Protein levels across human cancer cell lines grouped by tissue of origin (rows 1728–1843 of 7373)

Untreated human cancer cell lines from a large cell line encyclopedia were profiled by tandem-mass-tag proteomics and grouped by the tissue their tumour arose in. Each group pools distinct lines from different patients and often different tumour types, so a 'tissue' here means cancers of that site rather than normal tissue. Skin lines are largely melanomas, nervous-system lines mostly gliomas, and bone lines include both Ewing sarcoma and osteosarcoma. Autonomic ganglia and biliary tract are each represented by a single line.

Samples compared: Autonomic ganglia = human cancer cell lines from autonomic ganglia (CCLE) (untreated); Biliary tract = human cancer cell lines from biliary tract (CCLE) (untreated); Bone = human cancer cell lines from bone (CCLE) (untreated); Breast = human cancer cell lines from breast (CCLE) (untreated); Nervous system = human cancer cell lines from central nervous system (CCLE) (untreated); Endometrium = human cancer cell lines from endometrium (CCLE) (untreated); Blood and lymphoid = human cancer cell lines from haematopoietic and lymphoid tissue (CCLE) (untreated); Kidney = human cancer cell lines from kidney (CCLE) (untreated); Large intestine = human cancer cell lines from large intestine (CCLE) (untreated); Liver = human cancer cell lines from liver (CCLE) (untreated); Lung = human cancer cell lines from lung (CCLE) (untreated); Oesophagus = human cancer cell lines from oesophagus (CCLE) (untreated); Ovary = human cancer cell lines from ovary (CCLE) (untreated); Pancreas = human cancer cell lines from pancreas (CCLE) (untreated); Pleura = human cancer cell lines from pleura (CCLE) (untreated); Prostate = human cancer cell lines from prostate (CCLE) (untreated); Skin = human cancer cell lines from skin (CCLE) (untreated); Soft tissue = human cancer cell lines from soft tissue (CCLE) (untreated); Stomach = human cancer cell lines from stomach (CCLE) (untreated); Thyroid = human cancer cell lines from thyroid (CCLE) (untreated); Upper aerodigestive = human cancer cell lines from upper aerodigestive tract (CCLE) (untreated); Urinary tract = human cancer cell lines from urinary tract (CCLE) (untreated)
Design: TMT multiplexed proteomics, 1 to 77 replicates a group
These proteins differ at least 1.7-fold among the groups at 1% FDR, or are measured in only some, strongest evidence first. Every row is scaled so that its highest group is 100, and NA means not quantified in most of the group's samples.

symbol	protein_name	Autonomic ganglia	Biliary tract	Bone	Breast	Nervous system	Endometrium	Blood and lymphoid	Kidney	Large intestine	Liver	Lung	Oesophagus	Ovary	Pancreas	Pleura	Prostate	Skin	Soft tissue	Stomach	Thyroid	Upper aerodigestive	Urinary tract
ANKK1	Ankyrin repeat and protein kinase domain-containing protein 1	NA	43	NA	27	26	32	100	NA	72	NA	32	33	23	29	23	22	NA	20	38	32	29	NA
ZBTB10	Zinc finger and BTB domain-containing protein 10	85	20	41	35	21	77	29	32	27	55	45	43	58	26	24	100	50	42	24	20	27	43
SQOR	Sulfide:quinone oxidoreductase, mitochondrial	13	100	15	53	38	21	19	100	50	43	41	27	22	54	57	31	21	32	31	88	85	22
TTYH2	Protein tweety homolog 2	NA	NA	12	NA	NA	NA	NA	9	NA	NA	NA	NA	11	NA	24	NA	30	100	NA	4	NA	NA
PFDN6	Prefoldin subunit 6	55	39	46	47	39	41	100	57	51	39	49	40	44	48	35	48	51	42	49	51	39	44
PKN2	Serine/threonine-protein kinase N2	59	45	73	70	83	79	38	79	68	76	73	79	83	78	100	67	61	92	78	80	69	69
NTNG1	Netrin-G1	NA	NA	61	NA	NA	NA	2	NA	NA	NA	NA	NA	NA	NA	NA	NA	NA	6	NA	100	NA	NA
PIK3CB	Phosphatidylinositol 4,5-bisphosphate 3-kinase catalytic subunit beta isoform	NA	62	41	82	73	50	100	100	83	67	59	59	57	68	61	69	77	35	81	91	57	50
CHMP5	Charged multivesicular body protein 5	68	26	49	52	40	39	100	60	60	40	51	36	40	49	42	54	50	41	56	32	47	59
SYNC	Syncoilin	NA	12	8	18	100	17	12	NA	NA	21	NA	13	17	14	54	12	23	73	NA	43	18	NA
HIC2	Hypermethylated in cancer 2 protein	NA	NA	6	NA	1	NA	NA	NA	NA	NA	NA	NA	NA	NA	6	100	NA	15	2	NA	NA	NA
C1orf50	Uncharacterized protein C1orf50	59	53	50	51	39	34	100	44	42	45	45	37	45	35	33	54	37	40	38	42	31	40
PSMD9	26S proteasome non-ATPase regulatory subunit 9	54	22	45	43	29	41	100	54	51	37	42	45	40	36	40	60	41	39	50	38	31	56
SSH1	Protein phosphatase Slingshot homolog 1	69	33	51	33	53	36	27	40	39	38	41	43	44	42	100	33	85	49	30	78	57	65
ACTMAP	Actin maturation protease	28	NA	35	37	28	24	100	33	33	33	39	29	38	26	26	38	36	33	41	42	21	29
SDE2	Splicing regulator SDE2	92	43	61	50	35	59	100	41	58	64	56	61	54	62	36	52	62	47	56	30	67	59
FAM210A	Protein FAM210A	65	100	45	50	67	30	38	46	41	45	52	54	49	48	75	45	93	43	58	68	85	50
TCF12	Transcription factor 12	100	18	70	34	31	30	83	33	38	32	31	34	37	37	23	34	38	49	31	28	30	32
FAM241A	Uncharacterized protein FAM241A	100	46	43	43	28	13	30	12	26	38	47	43	32	45	35	38	25	15	36	58	65	57
HGD	Homogentisate 1,2-dioxygenase	NA	NA	9	10	NA	NA	NA	71	16	100	NA	NA	NA	10	7	NA	9	NA	9	NA	9	NA
PPIP5K2	Inositol hexakisphosphate and diphosphoinositol-pentakisphosphate kinase 2	57	53	40	53	49	42	100	77	59	53	52	35	49	47	72	36	65	55	45	68	39	41
ECHDC3	Enoyl-CoA hydratase domain-containing protein 3, mitochondrial	100	NA	45	45	7	8	12	22	12	14	32	11	27	12	24	62	20	32	7	26	34	7
TMEM165	Putative divalent cation/proton antiporter TMEM165	56	50	48	78	74	73	27	61	49	53	61	57	67	66	95	65	53	72	57	100	79	79
S100A6	Protein S100-A6	81	51	17	31	83	32	21	70	86	22	49	29	43	66	90	25	56	34	82	100	35	57
ATP9A	Probable phospholipid-transporting ATPase IIA	25	21	57	59	71	50	22	32	53	56	53	51	51	67	100	51	44	37	54	65	53	46
SPRED1	Sprouty-related, EVH1 domain-containing protein 1	100	31	22	28	48	34	28	22	41	20	31	25	40	50	21	51	73	26	36	82	27	32
LY75	Lymphocyte antigen 75	20	11	19	24	36	19	54	27	100	27	21	18	23	64	91	17	16	17	68	55	48	35
CFI	Complement factor I	100	NA	3	NA	NA	3	3	13	3	8	NA	NA	5	NA	1	NA	NA	6	NA	NA	NA	3
LENG1	Leukocyte receptor cluster member 1	55	30	55	53	40	44	100	45	54	50	50	52	56	47	32	56	52	49	67	43	44	53
ACYP2	Acylphosphatase-2	45	36	40	61	60	38	100	49	63	40	54	48	50	58	25	47	45	38	59	29	38	43
HDLBP	Vigilin	78	46	70	54	82	61	37	71	48	68	57	53	52	64	100	64	60	95	52	87	55	46
ARHGEF2	Rho guanine nucleotide exchange factor 2	46	53	50	54	76	36	100	63	44	51	55	37	62	51	77	32	83	53	58	78	34	56
LUM	Lumican	100	2	5	2	4	2	2	NA	2	NA	2	2	2	2	2	2	5	4	8	2	4	2
CADM2	Cell adhesion molecule 2	47	NA	NA	NA	NA	NA	NA	NA	NA	NA	NA	7	NA	NA	NA	NA	NA	100	6	NA	10	NA
HMGN2	Non-histone chromosomal protein HMG-17	44	31	92	55	34	45	100	35	46	33	47	47	41	51	18	54	43	31	54	35	100	70
POLR3D	DNA-directed RNA polymerase III subunit RPC4	88	68	66	58	34	59	100	48	58	54	63	57	58	50	38	82	57	58	59	40	54	42
ZC3H4	Zinc finger CCCH domain-containing protein 4	52	53	77	54	38	54	100	42	61	53	54	70	55	51	32	63	53	59	53	29	61	63
PFAS	Phosphoribosylformylglycinamidine synthase	33	43	48	30	36	44	100	45	36	50	43	32	39	31	49	29	47	60	32	44	25	34
ANXA1	Annexin A1	39	15	31	20	84	32	13	69	20	28	38	32	26	37	100	13	31	15	27	84	49	54
LTV1	Protein LTV1 homolog	23	47	73	57	53	59	100	92	63	70	58	56	45	43	76	95	72	83	79	49	35	71
ANP32A	Acidic leucine-rich nuclear phosphoprotein 32 family member A	42	27	69	41	27	48	100	45	59	42	49	36	40	51	36	47	46	50	45	25	34	44
GPALPP1	GPALPP motifs-containing protein 1	74	39	50	47	35	48	100	46	71	39	48	46	50	52	35	48	48	42	60	27	46	46
UBR7	Putative E3 ubiquitin-protein ligase UBR7	46	49	45	51	38	44	100	37	45	30	47	41	43	39	27	55	49	37	43	44	29	45
TP53I3	Quinone oxidoreductase PIG3	84	24	12	21	27	21	20	30	31	41	35	16	30	34	24	17	22	100	32	19	15	23
AIF1	Allograft inflammatory factor 1	NA	NA	17	25	17	18	100	22	24	24	16	21	17	18	20	18	19	10	18	12	19	21
RYBP	RING1 and YY1-binding protein	82	29	44	61	42	65	100	39	60	54	54	48	55	44	32	78	56	33	58	44	47	64
KLF13	Krueppel-like factor 13	45	21	36	28	25	35	100	35	45	24	30	38	32	36	25	33	23	24	44	22	35	30
TNFRSF10B	Tumor necrosis factor receptor superfamily member 10B	64	39	65	26	60	69	22	62	44	38	41	31	38	66	75	70	46	100	74	27	40	35
STARD13	StAR-related lipid transfer protein 13	35	29	46	34	52	31	15	52	30	35	26	31	35	31	71	23	39	35	27	100	33	29
VAPB	Vesicle-associated membrane protein-associated protein B/C	59	93	61	68	73	69	31	60	68	64	58	75	69	70	46	81	58	55	60	72	100	76
SYT7	Synaptotagmin-7	NA	NA	NA	75	NA	NA	NA	10	47	NA	28	25	NA	NA	NA	NA	NA	NA	21	NA	100	19
FBP2	Fructose-1,6-bisphosphatase isozyme 2	NA	NA	NA	100	NA	NA	NA	NA	53	39	40	29	36	42	NA	45	NA	NA	54	<1	50	22
BIN1	Myc box-dependent-interacting protein 1	93	21	28	15	51	49	20	100	57	51	31	19	48	40	64	54	28	80	45	49	22	16
MAOB	Amine oxidase [flavin-containing] B	8	100	6	8	11	8	6	42	9	25	6	6	8	9	6	8	7	5	60	4	6	6
AFAP1L1	Actin filament-associated protein 1-like 1	NA	63	25	15	32	20	11	18	12	32	18	21	22	14	NA	18	49	16	9	100	47	26
GOLM1	Golgi membrane protein 1	91	86	50	85	78	84	28	56	68	76	65	70	63	100	70	87	60	69	96	34	60	77
ANXA6	Annexin A6	52	17	83	60	59	35	46	100	24	44	26	13	39	24	95	25	64	94	20	48	17	35
PDZD8	PDZ domain-containing protein 8	31	100	26	19	32	34	18	39	36	34	27	28	28	28	24	31	24	29	31	24	32	31
SIX2	Homeobox protein SIX2	4	5	9	NA	NA	NA	NA	NA	NA	NA	NA	NA	NA	NA	NA	NA	NA	100	NA	46	NA	NA
NR2F6	Nuclear receptor subfamily 2 group F member 6	65	100	39	53	38	46	23	37	37	45	38	48	43	50	41	40	34	61	40	31	55	56
ARHGEF10	Rho guanine nucleotide exchange factor 10	27	41	25	27	37	30	16	53	26	14	29	19	26	26	58	19	31	54	16	100	23	24
OXR1	Oxidation resistance protein 1	60	22	42	79	53	39	96	61	100	46	51	59	56	58	51	86	56	18	57	74	46	71
SLC7A11	Cystine/glutamate transporter	42	NA	59	33	79	59	22	79	37	42	88	100	63	73	92	48	48	40	69	62	48	57
RAD23A	UV excision repair protein RAD23 homolog A	66	33	58	56	48	40	100	54	57	43	53	52	55	50	46	87	59	36	48	46	43	48
ZC3H11A	Zinc finger CCCH domain-containing protein 11A	78	49	85	57	38	86	100	38	62	68	56	77	64	61	31	58	55	52	58	32	66	59
MGP	Matrix Gla protein	23	NA	NA	100	NA	NA	NA	10	6	NA	5	6	NA	NA	NA	8	14	22	NA	NA	NA	7
FAM177A1	Protein FAM177A1	64	61	58	52	54	62	24	39	42	50	56	50	46	58	33	100	37	46	48	38	57	52
PSEN1	Presenilin-1	62	100	65	66	69	72	33	49	58	62	64	74	60	82	64	68	59	52	66	73	92	58
APH1A	Gamma-secretase subunit APH-1A	72	NA	46	69	77	83	24	72	69	63	62	76	80	89	78	55	68	78	61	37	100	68
TPST1	Protein-tyrosine sulfotransferase 1	100	NA	27	20	64	26	15	46	14	42	31	20	28	23	25	35	28	32	24	30	29	22
SAMD9	Sterile alpha motif domain-containing protein 9	33	26	16	44	48	15	43	49	27	22	30	49	25	43	74	16	40	23	29	60	100	51
QSER1	Glutamine and serine-rich protein 1	67	37	51	55	60	85	41	53	52	62	56	100	69	62	59	25	55	82	60	47	75	69
FMNL2	Formin-like protein 2	39	96	18	29	72	31	20	55	29	53	34	34	33	43	55	17	46	28	38	100	35	42
GLI3	Transcriptional activator GLI3	100	NA	31	NA	78	NA	NA	NA	NA	NA	NA	55	NA	NA	9	8	39	38	1	15	NA	NA
INF2	Inverted formin-2	27	100	26	56	52	29	24	40	58	35	41	47	45	69	47	28	33	48	57	47	52	53
RINL	Ras and Rab interactor-like protein	NA	NA	19	NA	11	19	100	NA	NA	NA	NA	NA	NA	NA	16	NA	NA	21	NA	14	NA	NA
C1R	Complement C1r subcomponent	50	NA	16	58	70	16	12	70	13	19	17	26	24	18	31	25	NA	16	15	16	100	21
GCA	Grancalcin	49	71	44	63	42	41	98	70	76	62	59	40	37	56	38	100	40	11	48	24	23	44
TSPAN1	Tetraspanin-1	14	14	13	NA	7	35	10	14	NA	10	NA	32	NA	100	13	28	12	15	61	7	52	18
STEAP1	STEAP1 protein	NA	NA	100	7	17	5	7	9	11	13	19	16	15	36	25	81	11	8	22	23	19	10
UXS1	UDP-glucuronic acid decarboxylase 1	32	100	29	22	29	34	19	62	26	33	31	27	43	30	26	25	28	26	31	31	36	22
RBM11	Splicing regulator RBM11	NA	NA	100	NA	NA	NA	NA	NA	NA	NA	NA	NA	NA	NA	7	NA	NA	NA	NA	NA	NA	NA
ARMCX2	Armadillo repeat-containing X-linked protein 2	NA	NA	61	24	72	13	9	14	NA	10	22	12	26	17	85	NA	28	100	11	26	17	20
COLGALT1	Procollagen galactosyltransferase 1	39	77	52	58	100	66	28	76	34	50	48	55	43	52	79	34	59	79	48	99	63	72
MYORG	Myogenesis-regulating glycosidase	NA	NA	34	69	60	47	23	26	65	75	41	51	51	41	38	46	24	65	48	42	100	41
HYPK	Huntingtin-interacting protein K	82	19	56	54	40	40	100	65	53	42	56	58	54	46	59	42	63	45	62	41	39	41
NEBL	Nebulette	19	47	31	54	39	57	40	82	100	41	46	45	38	55	26	41	30	52	36	12	36	39
SHANK2	SH3 and multiple ankyrin repeat domains protein 2	16	87	26	76	20	46	24	77	43	98	35	93	70	59	52	100	21	20	71	21	43	37
RPS5	Small ribosomal subunit protein uS7	62	55	42	61	65	40	100	61	68	55	60	53	54	60	67	46	60	64	71	68	62	53
THAP1	THAP domain-containing protein 1	41	NA	NA	NA	29	56	100	NA	NA	NA	NA	NA	NA	NA	17	41	NA	37	NA	17	NA	NA
NID2	Nidogen-2	8	3	5	NA	18	6	4	5	NA	4	4	5	11	NA	7	NA	5	4	4	100	4	NA
AP1M2	AP-1 complex subunit mu-2	30	46	34	99	36	47	29	42	94	38	40	72	39	61	55	81	30	30	100	31	76	61
PRUNE2	Protein prune homolog 2	11	5	5	6	25	5	6	9	7	6	7	8	8	6	10	100	13	19	8	7	7	8
CA14	Carbonic anhydrase 14	18	NA	NA	NA	NA	NA	NA	NA	NA	NA	NA	NA	NA	NA	5	NA	NA	100	NA	NA	NA	NA
SYNE2	Nesprin-2	31	100	64	57	53	67	26	38	42	38	47	60	64	51	29	38	40	57	50	66	78	55
EIF4EBP2	Eukaryotic translation initiation factor 4E-binding protein 2	69	24	36	44	21	44	100	NA	71	33	41	17	33	43	26	61	NA	48	62	21	23	31
SRCIN1	SRC kinase signaling inhibitor 1	15	100	16	38	12	23	11	7	22	12	20	17	18	20	18	33	13	19	22	7	11	17
LLGL1	Lethal(2) giant larvae protein homolog 1	31	89	51	53	82	61	32	64	47	55	46	60	41	43	100	47	52	77	52	91	63	54
CPEB2	Cytoplasmic polyadenylation element-binding protein 2	NA	34	100	NA	46	41	13	NA	NA	42	NA	NA	NA	26	45	NA	NA	9	NA	77	NA	29
MYO5B	Unconventional myosin-Vb	NA	85	31	100	31	63	24	40	99	50	41	55	45	53	34	51	20	38	71	29	62	65
PALMD	Palmdelphin	33	100	15	20	61	14	13	9	11	32	15	33	18	13	11	54	11	48	13	21	26	32
MYO9B	Unconventional myosin-IXb	30	55	36	46	60	36	72	53	41	43	42	38	43	38	97	35	71	54	42	100	34	50
MCM2	DNA replication licensing factor MCM2	34	56	53	51	46	55	100	44	55	57	61	68	61	50	39	49	42	65	50	43	50	52
SF1	Splicing factor 1	73	38	65	59	41	58	100	44	56	55	58	55	60	56	43	64	54	50	59	34	54	66
MMP1	Interstitial collagenase	NA	NA	2	2	1	2	2	2	2	2	NA	2	NA	2	10	NA	3	2	NA	100	NA	NA
RABIF	Guanine nucleotide exchange factor MSS4	NA	29	30	48	33	45	100	46	45	35	43	31	37	33	26	56	47	44	53	39	29	42
SH3KBP1	SH3 domain-containing kinase-binding protein 1	39	23	23	28	44	32	97	51	82	30	49	26	32	47	100	33	91	58	55	82	29	41
DUSP4	Dual specificity protein phosphatase 4	NA	20	15	26	NA	30	NA	17	40	21	38	31	22	42	17	NA	100	33	NA	NA	NA	NA
CGNL1	Cingulin-like protein 1	21	100	35	24	23	19	14	31	23	45	22	29	41	29	15	51	14	25	16	24	16	21
ARF4	ADP-ribosylation factor 4	33	28	25	49	73	53	31	77	51	47	46	33	63	40	91	53	66	65	56	100	38	39
TMEM43	Transmembrane protein 43	21	64	31	41	60	30	19	47	31	33	37	37	34	32	48	19	34	47	41	100	36	41
GNG5	Guanine nucleotide-binding protein G(I)/G(S)/G(O) subunit gamma-5	25	40	100	66	78	75	74	44	70	93	60	71	59	72	31	64	26	40	80	25	64	64
ARL14EP	ARL14 effector protein	100	30	57	63	45	55	97	44	54	59	54	64	62	56	40	67	65	61	48	40	63	69
SCAMP4	Secretory carrier-associated membrane protein 4	59	100	55	69	83	67	32	65	57	60	61	59	61	77	67	70	52	61	55	70	72	68
SLC7A6	Y+L amino acid transporter 2	13	100	32	40	36	42	25	53	39	39	44	59	40	49	37	31	39	49	40	74	65	36
ILKAP	Integrin-linked kinase-associated serine/threonine phosphatase 2C	48	32	58	48	38	55	100	43	55	48	52	47	42	41	47	44	52	57	53	36	36	41